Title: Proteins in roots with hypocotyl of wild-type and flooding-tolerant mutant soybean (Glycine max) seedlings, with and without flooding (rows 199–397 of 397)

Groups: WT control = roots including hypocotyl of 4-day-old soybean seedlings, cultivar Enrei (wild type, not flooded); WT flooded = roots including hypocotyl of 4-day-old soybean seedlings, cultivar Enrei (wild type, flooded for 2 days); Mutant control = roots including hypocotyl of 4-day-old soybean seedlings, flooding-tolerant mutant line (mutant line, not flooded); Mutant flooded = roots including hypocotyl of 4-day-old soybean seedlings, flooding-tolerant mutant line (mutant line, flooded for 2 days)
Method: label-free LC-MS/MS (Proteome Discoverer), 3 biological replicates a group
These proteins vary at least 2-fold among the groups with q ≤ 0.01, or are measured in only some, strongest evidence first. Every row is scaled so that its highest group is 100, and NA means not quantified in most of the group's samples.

LOC100784349 (CBS domain-containing protein) [WT control = 39, WT flooded = 90, Mutant control = 97, Mutant flooded = 100]
LOC100786707 (CRAL-TRIO domain-containing protein) [WT control = 70, WT flooded = 36, Mutant control = 100, Mutant flooded = 39]
LOC100812530 (Methyltransferase) [WT control = 100, WT flooded = 55, Mutant control = 97, Mutant flooded = 20]
LOC100815152 (AP-1 complex subunit gamma) [WT control = 26, WT flooded = 100, Mutant control = 33, Mutant flooded = 98]
GLYMA_11G252800 (DUF1264 domain-containing protein) [WT control = 53, WT flooded = 100, Mutant control = 49, Mutant flooded = 92]
LOC100804055 (Endoglucanase) [WT control = 100, WT flooded = 35, Mutant control = 82, Mutant flooded = 27]
GLYMA_05G122000 (FAD-binding PCMH-type domain-containing protein) [WT control = 94, WT flooded = 32, Mutant control = 100, Mutant flooded = 50]
LOC100527275 (Ribosomal protein L19) [WT control = 42, WT flooded = 94, Mutant control = 45, Mutant flooded = 100]
GLYMA_04G222400 (Chalcone-flavonone isomerase family protein) [WT control = 36, WT flooded = 100, Mutant control = 50, Mutant flooded = 92]
LOC100777000 (UBX domain-containing protein) [WT control = 35, WT flooded = 83, Mutant control = 38, Mutant flooded = 100]
A8HTK0 (Thioredoxin h1) [WT control = 89, WT flooded = 31, Mutant control = 100, Mutant flooded = 39]
LOC100806160 (EF-hand domain-containing protein) [WT control = 93, WT flooded = 40, Mutant control = 100, Mutant flooded = 31]
LOC100527357 (Usp domain-containing protein) [WT control = 27, WT flooded = 97, Mutant control = 45, Mutant flooded = 100]
LOC100785622 (Tubulin alpha chain) [WT control = 86, WT flooded = NA, Mutant control = 100, Mutant flooded = 28]
LOC100803830 (Lipase) [WT control = 78, WT flooded = 24, Mutant control = 100, Mutant flooded = 38]
LOC100306615 (ANK_REP_REGION domain-containing protein) [WT control = 34, WT flooded = 100, Mutant control = 23, Mutant flooded = 89]
LOC100806069 (Glycosyltransferase) [WT control = 84, WT flooded = 21, Mutant control = 100, Mutant flooded = 27]
LOC100818805 (Uncharacterized protein) [WT control = 45, WT flooded = 21, Mutant control = 100, Mutant flooded = 27]
LOC100776765 (DUF642 domain-containing protein) [WT control = 100, WT flooded = 33, Mutant control = 98, Mutant flooded = 42]
GLYMA_20G072400 (Uricase) [WT control = 47, WT flooded = 100, Mutant control = 49, Mutant flooded = 96]
GLYMA_11G117600 (RRM domain-containing protein) [WT control = 100, WT flooded = 41, Mutant control = 88, Mutant flooded = 40]
LOC100818529 (Pectate lyase superfamily protein domain-containing protein) [WT control = 100, WT flooded = 28, Mutant control = 89, Mutant flooded = 34]
LOC100779122 (Xyloglucan endotransglucosylase/hydrolase) [WT control = 87, WT flooded = 32, Mutant control = 100, Mutant flooded = 30]
LOC100810763 (Methyltransferase) [WT control = 64, WT flooded = 74, Mutant control = 100, Mutant flooded = 45]
LOC100817413 (THO complex subunit 2) [WT control = 27, WT flooded = 100, Mutant control = 65, Mutant flooded = 81]
GLYMA_08G179600 (Peroxidase) [WT control = 86, WT flooded = 31, Mutant control = 100, Mutant flooded = 34]
LOC100786652 (Late embryogenesis abundant protein LEA-2 subgroup domain-containing protein) [WT control = 100, WT flooded = 23, Mutant control = 93, Mutant flooded = 50]
LOC100776273 (Uncharacterized protein) [WT control = 24, WT flooded = 98, Mutant control = 45, Mutant flooded = 100]
C6TM76 (DUF1279 domain-containing protein) [WT control = 100, WT flooded = 27, Mutant control = 68, Mutant flooded = NA]
PM30 (Seed maturation protein PM30) [WT control = 35, WT flooded = 100, Mutant control = 38, Mutant flooded = 84]
GLYMA_03G029400 (Pectinesterase) [WT control = 33, WT flooded = 96, Mutant control = 54, Mutant flooded = 100]
LOC100779615 (ABC transporter domain-containing protein) [WT control = NA, WT flooded = 31, Mutant control = 100, Mutant flooded = 45]
SLE2 (Protein SLE2) [WT control = 36, WT flooded = 86, Mutant control = 42, Mutant flooded = 100]
copz1 (Coatomer subunit zeta) [WT control = 42, WT flooded = 100, Mutant control = 56, Mutant flooded = 92]
LOC100815598 (COP1-interacting protein 7) [WT control = 97, WT flooded = 32, Mutant control = 100, Mutant flooded = 37]
LOC100800911 (Caffeoyl-CoA O-methyltransferase) [WT control = 44, WT flooded = 100, Mutant control = 39, Mutant flooded = 94]
ALDH11A3 (Aldedh domain-containing protein) [WT control = 26, WT flooded = 100, Mutant control = 49, Mutant flooded = 79]
LOC100787805 (H(+)-exporting diphosphatase) [WT control = 41, WT flooded = 100, Mutant control = 45, Mutant flooded = 100]
LOC100790783 (Methyltransferase PMT26) [WT control = 100, WT flooded = 43, Mutant control = 95, Mutant flooded = 37]
LOC100777056 (Cytochrome c domain-containing protein) [WT control = 71, WT flooded = 25, Mutant control = 100, Mutant flooded = 39]
LOC100800085 (Exostosin domain-containing protein) [WT control = 100, WT flooded = 35, Mutant control = 61, Mutant flooded = 41]
LOC100816222 (AB hydrolase-1 domain-containing protein) [WT control = 100, WT flooded = 26, Mutant control = 94, Mutant flooded = 70]
MIPS1 (Inositol-3-phosphate synthase) [WT control = 100, WT flooded = NA, Mutant control = 84, Mutant flooded = 35]
GLYMA_14G195000 (Asparagine synthetase [glutamine-hydrolyzing]) [WT control = 100, WT flooded = 46, Mutant control = 100, Mutant flooded = 47]
LOC100792529 (USP domain-containing protein) [WT control = 68, WT flooded = 100, Mutant control = 30, Mutant flooded = 100]
LOC100788910 (RanBD1 domain-containing protein) [WT control = 100, WT flooded = 27, Mutant control = 76, Mutant flooded = 26]
LOC100776258 (Protein EXORDIUM-like 2) [WT control = 27, WT flooded = 76, Mutant control = 49, Mutant flooded = 100]
LOC100802768 (Protein kinase domain-containing protein) [WT control = 100, WT flooded = 25, Mutant control = 87, Mutant flooded = 54]
LOC100780028 (GMC_OxRdtase_N domain-containing protein) [WT control = 100, WT flooded = 34, Mutant control = 84, Mutant flooded = 59]
LOC100037476 (Starch synthase, chloroplastic/amyloplastic) [WT control = 41, WT flooded = 78, Mutant control = 39, Mutant flooded = 100]
GLYMA_06G020700 (Methyltransferase) [WT control = 97, WT flooded = 58, Mutant control = 100, Mutant flooded = 46]
LOC100792085 (PABS domain-containing protein) [WT control = 98, WT flooded = 29, Mutant control = 100, Mutant flooded = 31]
HIR4 (Hypersensitive induced reaction protein 4) [WT control = 29, WT flooded = 100, Mutant control = 40, Mutant flooded = 67]
LOC100794117 (Uncharacterized protein) [WT control = NA, WT flooded = 100, Mutant control = 26, Mutant flooded = 88]
LOC100783833 (SEC7 domain-containing protein) [WT control = NA, WT flooded = 98, Mutant control = 32, Mutant flooded = 100]
LOC100818985 (Trans-cinnamate 4-monooxygenase) [WT control = 100, WT flooded = 38, Mutant control = 100, Mutant flooded = 49]
LOC100810418 (Uncharacterized protein) [WT control = 89, WT flooded = NA, Mutant control = 100, Mutant flooded = 26]
LOC100819821 (alanine--glyoxylate transaminase) [WT control = 100, WT flooded = 48, Mutant control = 96, Mutant flooded = 65]
GLYMA_08G348000 (Hexosyltransferase) [WT control = 100, WT flooded = 35, Mutant control = 94, Mutant flooded = 28]
LOC100527135 (MPN domain-containing protein) [WT control = 64, WT flooded = 92, Mutant control = 100, Mutant flooded = 29]
LOC100780246 (NmrA domain-containing protein) [WT control = 30, WT flooded = 89, Mutant control = 27, Mutant flooded = 100]
LOC100791970 (THO1-MOS11 C-terminal domain-containing protein) [WT control = 33, WT flooded = 94, Mutant control = 31, Mutant flooded = 100]
C6SVC7 (Fiber protein Fb34) [WT control = 90, WT flooded = 47, Mutant control = 100, Mutant flooded = 46]
LOC100306559 (PHB domain-containing protein) [WT control = 37, WT flooded = 100, Mutant control = 31, Mutant flooded = 86]
GLYMA_19G041400 (PMR5N domain-containing protein) [WT control = 100, WT flooded = 35, Mutant control = 93, Mutant flooded = 35]
LOC100794055 (Deoxyuridine 5'-triphosphate nucleotidohydrolase) [WT control = 100, WT flooded = 43, Mutant control = 81, Mutant flooded = 37]
LOC100784533 (DUF7733 domain-containing protein) [WT control = 51, WT flooded = 100, Mutant control = 44, Mutant flooded = 89]
C6SYP7 (Dirigent protein) [WT control = 93, WT flooded = 48, Mutant control = 100, Mutant flooded = 44]
LOC100790013 (Xyloglucan endotransglucosylase/hydrolase) [WT control = 100, WT flooded = 58, Mutant control = 89, Mutant flooded = 46]
LOC100811753 (Nucleoside diphosphate kinase) [WT control = 100, WT flooded = 58, Mutant control = 90, Mutant flooded = 35]
LOC100777195 (Inhibitor I9 domain-containing protein) [WT control = 40, WT flooded = 100, Mutant control = 30, Mutant flooded = 90]
LOC100778981 (Pectate lyase superfamily protein domain-containing protein) [WT control = 100, WT flooded = 47, Mutant control = 90, Mutant flooded = 35]
LOC100305549 (Kunitz trypsin inhibitor) [WT control = 86, WT flooded = 36, Mutant control = 100, Mutant flooded = 55]
GLYMA_19G237000 (Uncharacterized protein) [WT control = 33, WT flooded = 100, Mutant control = 42, Mutant flooded = 78]
GLYMA_03G147900 (Dirigent protein) [WT control = 100, WT flooded = 40, Mutant control = 90, Mutant flooded = 40]
C6SZK3 (Glutathione peroxidase) [WT control = 48, WT flooded = 92, Mutant control = 52, Mutant flooded = 100]
GLYMA_11G208000 (Uncharacterized protein) [WT control = 40, WT flooded = 74, Mutant control = 48, Mutant flooded = 100]
LOC100794284 (Subtilisin-like protease) [WT control = 96, WT flooded = 43, Mutant control = 100, Mutant flooded = 45]
GLYMA_02G242700 (Leucine-rich repeat-containing N-terminal plant-type domain-containing protein) [WT control = 87, WT flooded = 35, Mutant control = 100, Mutant flooded = 51]
EU3 (cobW domain-containing protein) [WT control = 50, WT flooded = 100, Mutant control = 45, Mutant flooded = 94]
LOC100818476 (PMR5N domain-containing protein) [WT control = 86, WT flooded = 35, Mutant control = 100, Mutant flooded = 42]
LOC100820008 (ATP-dependent Clp protease proteolytic subunit) [WT control = NA, WT flooded = NA, Mutant control = 30, Mutant flooded = 100]
GmPM13 (Ca+2-binding EF hand protein) [WT control = 36, WT flooded = 100, Mutant control = 30, Mutant flooded = 80]
LOC100820567 (ZF-HD dimerization-type domain-containing protein) [WT control = 29, WT flooded = 100, Mutant control = NA, Mutant flooded = 93]
LOC100782093 (FAD-binding PCMH-type domain-containing protein) [WT control = 85, WT flooded = 32, Mutant control = 100, Mutant flooded = NA]
GLYMA_13G365800 (CBS domain-containing protein) [WT control = 41, WT flooded = 89, Mutant control = 53, Mutant flooded = 100]
LOC100784059 (UBX domain-containing protein) [WT control = 45, WT flooded = 84, Mutant control = 53, Mutant flooded = 100]
GLYMA_06G078500 (Proteasome subunit beta) [WT control = 34, WT flooded = 100, Mutant control = 40, Mutant flooded = 91]
LOC100805275 (Sulfate adenylyltransferase) [WT control = 29, WT flooded = 45, Mutant control = 100, Mutant flooded = 57]
LOC100775179 (Methyltransferase PMT26) [WT control = 100, WT flooded = 38, Mutant control = 87, Mutant flooded = 35]
LOC100816157 (non-specific serine/threonine protein kinase) [WT control = 99, WT flooded = 37, Mutant control = 100, Mutant flooded = 74]
SOYAP2 (Aspartic proteinase) [WT control = 100, WT flooded = 53, Mutant control = 99, Mutant flooded = 46]
LOC100791692 (Plasma membrane ATPase) [WT control = 82, WT flooded = 41, Mutant control = 100, Mutant flooded = 53]
GLYMA_12G013100 (SHSP domain-containing protein) [WT control = 43, WT flooded = 67, Mutant control = 32, Mutant flooded = 100]
LOC100803824 (AAA domain-containing protein) [WT control = 100, WT flooded = 91, Mutant control = 34, Mutant flooded = 100]
LOC100806753 (Fructan 6-exohydrolase) [WT control = 91, WT flooded = 49, Mutant control = 100, Mutant flooded = 43]
LOC100305975 (Small ribosomal subunit protein uS9c) [WT control = 74, WT flooded = 100, Mutant control = 94, Mutant flooded = 40]
LOC100809783 (Aminotran_1_2 domain-containing protein) [WT control = 41, WT flooded = 100, Mutant control = 88, Mutant flooded = 53]
PGMPM10 (51 kDa seed maturation protein) [WT control = 50, WT flooded = 100, Mutant control = 43, Mutant flooded = 82]
GLYMA_12G134800 (Phytocyanin domain-containing protein) [WT control = 79, WT flooded = 39, Mutant control = 100, Mutant flooded = 60]
LOC100784576 (Phospholipid scramblase) [WT control = 44, WT flooded = 100, Mutant control = 39, Mutant flooded = 81]
LOC100785169 (Arf-GAP domain-containing protein) [WT control = 48, WT flooded = 100, Mutant control = 50, Mutant flooded = 99]
GLYMA_04G238000 (RRM domain-containing protein) [WT control = 71, WT flooded = 100, Mutant control = 33, Mutant flooded = 98]
LOC100037452 (Pyruvate kinase) [WT control = 50, WT flooded = 100, Mutant control = 48, Mutant flooded = 94]
LOC100813879 (O-fucosyltransferase family protein) [WT control = 100, WT flooded = 50, Mutant control = 90, Mutant flooded = 50]
SG-9 (Glycosyltransferase) [WT control = 62, WT flooded = 100, Mutant control = 47, Mutant flooded = 93]
LOC100775232 (Rab-GAP TBC domain-containing protein) [WT control = 45, WT flooded = 98, Mutant control = 55, Mutant flooded = 100]
LOC100785671 (26S proteasome non-ATPase regulatory subunit 5) [WT control = 49, WT flooded = 100, Mutant control = 52, Mutant flooded = 93]
GLYMA_02G244400 (Protein kinase domain-containing protein) [WT control = 62, WT flooded = 33, Mutant control = 100, Mutant flooded = 63]
LOC100527071 (VOC domain-containing protein) [WT control = 61, WT flooded = 100, Mutant control = 45, Mutant flooded = 75]
Lx3 (Lipoxygenase) [WT control = 60, WT flooded = 100, Mutant control = 49, Mutant flooded = 94]
LOC100783611 (Ubiquitin-like domain-containing protein) [WT control = 34, WT flooded = 97, Mutant control = 64, Mutant flooded = 100]
C6T1E1 (t-SNARE coiled-coil homology domain-containing protein) [WT control = 51, WT flooded = 88, Mutant control = 44, Mutant flooded = 100]
LOC100777503 (Rhamnogalacturonase A/B/Epimerase-like pectate lyase domain-containing protein) [WT control = 80, WT flooded = 38, Mutant control = 100, Mutant flooded = 50]
LOC100805096 (PLCXc domain-containing protein) [WT control = 84, WT flooded = 43, Mutant control = 100, Mutant flooded = 40]
GLYMA_11G171400 (Asparagine synthetase [glutamine-hydrolyzing]) [WT control = 100, WT flooded = 51, Mutant control = 82, Mutant flooded = 43]
LOC100816678 (GH10 domain-containing protein) [WT control = 57, WT flooded = 37, Mutant control = 100, Mutant flooded = 55]
LOC100788844 (Beta-fructofuranosidase) [WT control = 100, WT flooded = 43, Mutant control = 100, Mutant flooded = 50]
LOC100818786 (Thaumatin-like protein) [WT control = 91, WT flooded = 36, Mutant control = 100, Mutant flooded = 48]
LOC100802215 (Glycosyltransferase) [WT control = 93, WT flooded = 56, Mutant control = 100, Mutant flooded = 47]
LOC100784244 (MI domain-containing protein) [WT control = 44, WT flooded = 100, Mutant control = 95, Mutant flooded = 93]
LOC100781897 (Mitochondrial Rho GTPase) [WT control = 100, WT flooded = 47, Mutant control = 89, Mutant flooded = 45]
LOC100782892 (Pectinesterase) [WT control = 37, WT flooded = 100, Mutant control = 43, Mutant flooded = 84]
GLYMA_09G134500 (C2 domain-containing protein) [WT control = 82, WT flooded = 41, Mutant control = 100, Mutant flooded = 47]
C6T447 (Ras-related protein Rab11A) [WT control = 100, WT flooded = 46, Mutant control = 86, Mutant flooded = 35]
GLYMA_02G016400 (Endoglucanase) [WT control = 100, WT flooded = 38, Mutant control = 88, Mutant flooded = 54]
LOC100775446 (Peptidase A1 domain-containing protein) [WT control = 95, WT flooded = 73, Mutant control = 100, Mutant flooded = 48]
LOC100797258 (Ras-related protein RABA2a) [WT control = 100, WT flooded = 53, Mutant control = 97, Mutant flooded = 48]
LOC100781571 (Plant intracellular Ras-group-related LRR protein 6) [WT control = 36, WT flooded = 100, Mutant control = 58, Mutant flooded = 91]
LOC100789254 (Mannan endo-1,4-beta-mannosidase) [WT control = 70, WT flooded = 45, Mutant control = 100, Mutant flooded = 52]
LOC100797345 (Peptidase A1 domain-containing protein) [WT control = 92, WT flooded = 55, Mutant control = 100, Mutant flooded = 44]
LOC100807195 (MORF/ORRM1/DAG-like MORF domain-containing protein) [WT control = 43, WT flooded = 89, Mutant control = 43, Mutant flooded = 100]
LOC100804561 (Bulb-type lectin domain-containing protein) [WT control = 43, WT flooded = 100, Mutant control = 42, Mutant flooded = 85]
LOC100808144 (Uncharacterized protein) [WT control = 46, WT flooded = 100, Mutant control = 37, Mutant flooded = 66]
C6TK48 (Uncharacterized protein) [WT control = 62, WT flooded = 100, Mutant control = 41, Mutant flooded = 98]
LOC100801940 (Hexosyltransferase) [WT control = 100, WT flooded = 39, Mutant control = 73, Mutant flooded = 46]
LOC100809851 (tRNA-binding domain-containing protein) [WT control = 43, WT flooded = 100, Mutant control = 48, Mutant flooded = 99]
LOC100775382 (NmrA domain-containing protein) [WT control = 100, WT flooded = 36, Mutant control = 80, Mutant flooded = 50]
LOC100805551 (Glycosyltransferase STELLO1) [WT control = 100, WT flooded = 38, Mutant control = 76, Mutant flooded = NA]
LOC100804422 (Plasma membrane ATPase) [WT control = 76, WT flooded = 46, Mutant control = 100, Mutant flooded = 55]
LOC100305849 (Uncharacterized protein) [WT control = 47, WT flooded = 89, Mutant control = 52, Mutant flooded = 100]
LOC100779598 (PMR5N domain-containing protein) [WT control = 100, WT flooded = 42, Mutant control = 90, Mutant flooded = 42]
LOC100813544 (Filament-like plant protein 4) [WT control = 91, WT flooded = 47, Mutant control = 100, Mutant flooded = 38]
SNAP14 (Uncharacterized protein) [WT control = 51, WT flooded = 83, Mutant control = 40, Mutant flooded = 100]
LOC100816731 (AAA domain-containing protein) [WT control = 100, WT flooded = 70, Mutant control = 95, Mutant flooded = 50]
LOC732637 (Lea protein) [WT control = 50, WT flooded = 100, Mutant control = 46, Mutant flooded = 90]
LOC100816387 (Fiber protein Fb15) [WT control = 100, WT flooded = 80, Mutant control = 94, Mutant flooded = 38]
C6T1S9 (Signal recognition particle 14 kDa protein) [WT control = 54, WT flooded = 90, Mutant control = 39, Mutant flooded = 100]
PM21 (Seed maturation protein PM21) [WT control = 51, WT flooded = 84, Mutant control = 43, Mutant flooded = 100]
LOC100816887 (ER membrane protein complex subunit 3) [WT control = 47, WT flooded = 84, Mutant control = 55, Mutant flooded = 100]
LOC100814667 (ABC transporter B family member 1) [WT control = 91, WT flooded = 44, Mutant control = 100, Mutant flooded = 41]
LOC100792155 (Hexosyltransferase) [WT control = 100, WT flooded = 44, Mutant control = 92, Mutant flooded = 42]
LOC100500562 (Trm112p-like protein) [WT control = 47, WT flooded = 86, Mutant control = 44, Mutant flooded = 100]
LOC100803464 (LanC-like protein GCL2) [WT control = 48, WT flooded = 100, Mutant control = 54, Mutant flooded = 84]
LOC100812734 (Thioredoxin domain-containing protein) [WT control = 58, WT flooded = 100, Mutant control = 48, Mutant flooded = 90]
LOC100777576 (RING-type E3 ubiquitin transferase) [WT control = 45, WT flooded = 100, Mutant control = 77, Mutant flooded = 84]
C6SYL5 (SHSP domain-containing protein) [WT control = 93, WT flooded = 42, Mutant control = 100, Mutant flooded = 63]
LOC100794295 ((1->3)-beta-glucan endohydrolase) [WT control = 83, WT flooded = 42, Mutant control = 100, Mutant flooded = 42]
LOC100789910 (Arf-GAP domain-containing protein) [WT control = 44, WT flooded = 91, Mutant control = 44, Mutant flooded = 100]
LOC100805344 (Sucrose synthase) [WT control = 89, WT flooded = 44, Mutant control = 100, Mutant flooded = 80]
LOC100782830 (NAD(P)-bd_dom domain-containing protein) [WT control = 85, WT flooded = 41, Mutant control = 100, Mutant flooded = 52]
LOC100818210 (Pyr_redox_2 domain-containing protein) [WT control = 100, WT flooded = 48, Mutant control = 91, Mutant flooded = 42]
C6SW77 (Peroxisomal membrane protein 11C) [WT control = 44, WT flooded = 100, Mutant control = 49, Mutant flooded = 99]
MIPS2 (Inositol-3-phosphate synthase) [WT control = 100, WT flooded = 47, Mutant control = 95, Mutant flooded = 66]
LOC100809071 (PKS_ER domain-containing protein) [WT control = 89, WT flooded = 42, Mutant control = 100, Mutant flooded = 48]
GLYMA_05G057800 (Bifunctional inhibitor/plant lipid transfer protein/seed storage helical domain-containing protein) [WT control = 46, WT flooded = 100, Mutant control = 57, Mutant flooded = 100]
C6TIR2 (Calmodulin) [WT control = 100, WT flooded = 47, Mutant control = 93, Mutant flooded = 72]
LOC100791220 (Protein kinase domain-containing protein) [WT control = 43, WT flooded = 100, Mutant control = 59, Mutant flooded = 93]
LOC100796732 (Aminotran_5 domain-containing protein) [WT control = 48, WT flooded = 85, Mutant control = 50, Mutant flooded = 100]
LOC100800404 (Large ribosomal subunit protein uL23m) [WT control = 46, WT flooded = 100, Mutant control = 48, Mutant flooded = 96]
GLYMA_10G019600 (Heat shock factor binding protein) [WT control = 53, WT flooded = 100, Mutant control = 45, Mutant flooded = 66]
LOC100778237 (Xyloglucan endotransglucosylase/hydrolase) [WT control = 43, WT flooded = NA, Mutant control = 100, Mutant flooded = NA]
LOC100780934 (red chlorophyll catabolite reductase) [WT control = 100, WT flooded = 42, Mutant control = 83, Mutant flooded = 59]
LOC100797118 (CSC1-like protein ERD4) [WT control = 79, WT flooded = 47, Mutant control = 100, Mutant flooded = 48]
C6T1T3 (Remorin) [WT control = 84, WT flooded = 44, Mutant control = 100, Mutant flooded = 47]
Q39834 (Clathrin heavy chain) [WT control = 49, WT flooded = 98, Mutant control = 88, Mutant flooded = 100]
LOC100500475 (SHSP domain-containing protein) [WT control = 51, WT flooded = 75, Mutant control = 46, Mutant flooded = 100]
LOC100781426 (J domain-containing protein) [WT control = 43, WT flooded = 65, Mutant control = 55, Mutant flooded = 100]
LOC100787103 (Cytidine deaminase) [WT control = 43, WT flooded = 100, Mutant control = 61, Mutant flooded = 90]
SMT2-1 (Methyltransferase) [WT control = 97, WT flooded = 50, Mutant control = 100, Mutant flooded = 46]
LOC100790416 (Uncharacterized protein) [WT control = 45, WT flooded = 85, Mutant control = 52, Mutant flooded = 100]
LOC100817949 (D-3-phosphoglycerate dehydrogenase) [WT control = 100, WT flooded = 46, Mutant control = 80, Mutant flooded = 54]
sEPa2 (Peroxidase) [WT control = 91, WT flooded = 47, Mutant control = 100, Mutant flooded = 56]
LOC100802317 (Leucine-rich repeat resistance protein-like protein) [WT control = 100, WT flooded = 48, Mutant control = 95, Mutant flooded = 57]
LOC100786786 (Pectinesterase) [WT control = 46, WT flooded = 100, Mutant control = 48, Mutant flooded = 65]
C6SX09 (V-type proton ATPase subunit E) [WT control = 84, WT flooded = 78, Mutant control = 100, Mutant flooded = 46]
LOC100805080 (Protein HEAT INTOLERANT 4-like) [WT control = 48, WT flooded = 100, Mutant control = 60, Mutant flooded = 85]
LOC100305551 (Phytocyanin domain-containing protein) [WT control = 97, WT flooded = 47, Mutant control = 100, Mutant flooded = 63]
LOC100787545 (RNA helicase) [WT control = 45, WT flooded = 100, Mutant control = 48, Mutant flooded = 86]
LOC100816880 (Lipoxygenase) [WT control = 87, WT flooded = 49, Mutant control = 100, Mutant flooded = 63]
CYP72A67 (Cytochrome P450 monooxygenase) [WT control = 100, WT flooded = 52, Mutant control = 78, Mutant flooded = 48]
LOC100801697 (Signal peptide peptidase) [WT control = 47, WT flooded = 100, Mutant control = 62, Mutant flooded = 73]
LOC100796207 (LRRNT_2 domain-containing protein) [WT control = 94, WT flooded = 47, Mutant control = 100, Mutant flooded = 49]
LOC100786801 (Glycosyltransferase STELLO1) [WT control = 100, WT flooded = 48, Mutant control = 89, Mutant flooded = 52]
GRP (Glycine-rich RNA-binding protein) [WT control = 100, WT flooded = 49, Mutant control = 88, Mutant flooded = 62]
GLYMA_08G050100 (T-complex protein 1 subunit delta) [WT control = 48, WT flooded = 94, Mutant control = 62, Mutant flooded = 100]
LOC100792883 (Uncharacterized protein) [WT control = 100, WT flooded = 49, Mutant control = 64, Mutant flooded = 52]
LOC100527792 (Armadillo repeat-containing protein 6) [WT control = 100, WT flooded = 49, Mutant control = 76, Mutant flooded = 54]
LOC100799725 (TPR_REGION domain-containing protein) [WT control = 50, WT flooded = 100, Mutant control = 55, Mutant flooded = 98]